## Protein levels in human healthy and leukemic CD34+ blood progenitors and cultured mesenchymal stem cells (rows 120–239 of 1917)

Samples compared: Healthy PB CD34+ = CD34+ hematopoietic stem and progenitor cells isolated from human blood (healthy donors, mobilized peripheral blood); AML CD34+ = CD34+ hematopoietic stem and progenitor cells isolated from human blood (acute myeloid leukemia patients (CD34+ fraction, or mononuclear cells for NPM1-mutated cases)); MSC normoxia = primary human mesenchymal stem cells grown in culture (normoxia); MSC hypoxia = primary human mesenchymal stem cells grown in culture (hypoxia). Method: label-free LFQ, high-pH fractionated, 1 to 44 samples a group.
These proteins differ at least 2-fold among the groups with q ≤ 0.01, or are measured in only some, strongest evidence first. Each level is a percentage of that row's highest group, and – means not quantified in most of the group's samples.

| gene | Healthy PB CD34+ | AML CD34+ | MSC normoxia | MSC hypoxia |
| --- | --- | --- | --- | --- |
| CDC42EP3 | – | 2 | 100 | 95 |
| LY75 | 89 | 100 | 5 | 22 |
| CDC42BPB | 2 | 2 | 42 | 100 |
| GFPT1 | 9 | 6 | 100 | 46 |
| GSTM3 | 19 | 2 | 75 | 100 |
| GFPT2 | – | 1 | 100 | 73 |
| GOLGA1 | – | 3 | 95 | 100 |
| AHNAK2 | 6 | 1 | 100 | 30 |
| APOD | 2 | 5 | 76 | 100 |
| NCKAP1L | 100 | 78 | 7 | 14 |
| SPARC | <1 | <1 | 100 | 40 |
| DOCK8 | 88 | 100 | 14 | 20 |
| RAPH1 | 4 | 4 | 100 | 74 |
| POLG2 | 100 | 76 | 6 | 10 |
| ARRB2 | 99 | 100 | 8 | 6 |
| ARHGEF17 | 4 | 1 | 86 | 100 |
| PARVA | 4 | 3 | 100 | 73 |
| RASGRP2 | 56 | 100 | 11 | 7 |
| LAMB2 | – | 1 | 70 | 100 |
| ADA | 29 | 100 | 5 | 12 |
| ARHGAP4 | 77 | 100 | 9 | 44 |
| TMT1A | 77 | 100 | 7 | 6 |
| IKBIP | 3 | 3 | 49 | 100 |
| COQ8A | 94 | 100 | 9 | 15 |
| PTPN7 | 100 | 98 | 9 | 4 |
| PPFIBP1 | 11 | 6 | 61 | 100 |
| ZNF22 | 78 | 100 | 5 | 24 |
| PEA15 | 17 | 5 | 100 | 78 |
| ARPIN | 4 | 2 | 20 | 100 |
| SDF4 | – | 2 | 100 | 64 |
| ARHGEF6 | 100 | 93 | 12 | 15 |
| TLN2 | 2 | 2 | 100 | 95 |
| RHOC | 4 | 2 | 53 | 100 |
| ITGB2 | 100 | 88 | 6 | 3 |
| SASH3 | 95 | 100 | – | 4 |
| PRAM1 | 42 | 100 | 8 | 3 |
| PM20D2 | 57 | 100 | 6 | 4 |
| SYTL1 | 50 | 100 | 5 | 7 |
| P4HA1 | 2 | 4 | 61 | 100 |
| CASP1 | 100 | 90 | 4 | 12 |
| PC | 2 | 2 | 93 | 100 |
| CHEK2 | 81 | 100 | 7 | 28 |
| NAV1 | 5 | 4 | 100 | 88 |
| SPECC1L | 9 | 9 | 100 | 95 |
| VAV3 | 100 | 63 | 4 | 11 |
| TAX1BP3 | 6 | 3 | 100 | 70 |
| HSPB1 | 19 | 2 | 88 | 100 |
| MINK1 | 8 | 4 | 100 | 39 |
| MCCC1 | 94 | 100 | 15 | 10 |
| PLOD1 | 5 | 6 | 86 | 100 |
| NOTCH2 | – | 4 | 100 | 93 |
| SETD7 | 3 | 2 | 100 | 45 |
| FKBP5 | 48 | 100 | 11 | 15 |
| MYL9 | <1 | – | 100 | 28 |
| CPT2 | 90 | 100 | 13 | 13 |
| MGA | 65 | 100 | 55 | 12 |
| DYNC1LI2 | 16 | 8 | 84 | 100 |
| POU2F1/POU2F3 | 80 | 100 | 10 | 10 |
| DIAPH3 | – | 3 | 54 | 100 |
| PEAK1 | – | <1 | 100 | 27 |
| FLI1 | 75 | 100 | 7 | 25 |
| TUBA1C | 7 | 7 | 100 | 66 |
| PLCG2 | 100 | 93 | 7 | 37 |
| SIPA1L1 | 7 | 2 | 100 | 48 |
| TNS1 | 5 | 3 | 93 | 100 |
| SNX9 | 2 | 2 | 47 | 100 |
| MAP4K4 | 6 | 8 | 100 | 66 |
| PPP1R13L | – | 3 | 55 | 100 |
| CSRP1 | 11 | 6 | 59 | 100 |
| RASA1 | 8 | 10 | 85 | 100 |
| ALDH5A1 | 91 | 100 | 7 | 5 |
| P3H1 | 7 | 10 | 100 | 78 |
| MAGED1 | 9 | 4 | 100 | 61 |
| IDH2 | 81 | 100 | 16 | 15 |
| KMT2B | 87 | 100 | 91 | 10 |
| LDHA | 27 | 20 | 79 | 100 |
| ITGB1 | 9 | 10 | 99 | 100 |
| LIN7C | 10 | 4 | 48 | 100 |
| HSD17B8 | 96 | 100 | 9 | 10 |
| PECAM1 | 100 | 81 | 4 | 8 |
| SEC23A | 15 | 16 | 100 | 99 |
| ELF1 | 90 | 100 | 15 | 12 |
| DLG5 | 8 | 2 | 100 | 52 |
| ENO2 | 23 | 6 | 36 | 100 |
| TBC1D4 | 4 | 2 | 52 | 100 |
| LPP | 8 | 8 | 99 | 100 |
| MPRIP | 7 | 7 | 77 | 100 |
| RPS6KA5 | 61 | 100 | 6 | 29 |
| OPTN | 14 | 4 | 100 | 64 |
| IQGAP2 | 100 | 85 | 7 | 19 |
| CELF2 | 81 | 100 | 19 | 23 |
| OPLAH | 5 | 3 | 43 | 100 |
| SEPTIN11 | 9 | 13 | 66 | 100 |
| ARHGEF12 | 12 | 2 | 100 | 39 |
| EHBP1 | 11 | 10 | 100 | 69 |
| BSG | 14 | 7 | 47 | 100 |
| UNC13D | 100 | 91 | 7 | 9 |
| FES | 87 | 100 | 8 | 10 |
| SORL1 | 50 | 100 | 10 | 4 |
| MAP4K1 | 100 | 83 | 13 | 8 |
| DMAC2L | 79 | 100 | 15 | 8 |
| ATP2A3 | 50 | 100 | 14 | 13 |
| PTK2B | 87 | 100 | 59 | 7 |
| COQ9 | 79 | 100 | 11 | 68 |
| PTPN14 | – | 2 | 79 | 100 |
| CD38 | 40 | 100 | 1 | 12 |
| HSH2D | 58 | 100 | 23 | 4 |
| ERG | 79 | 100 | 9 | 4 |
| LIMD2 | 78 | 100 | 8 | 17 |
| MAP4 | 14 | 16 | 100 | 99 |
| CEP170 | 15 | 17 | 94 | 100 |
| TMLHE | 90 | 100 | 12 | 6 |
| PREX1 | 100 | 98 | 13 | 6 |
| ECM1 | – | 1 | 16 | 100 |
| CUTC | 100 | 88 | 9 | 14 |
| POLG | 86 | 100 | 58 | 9 |
| ENG | 5 | 2 | 100 | 41 |
| NEK7 | 18 | 13 | 100 | 81 |
| CPQ | 7 | 4 | 82 | 100 |
| SLC25A20 | 70 | 100 | 11 | 15 |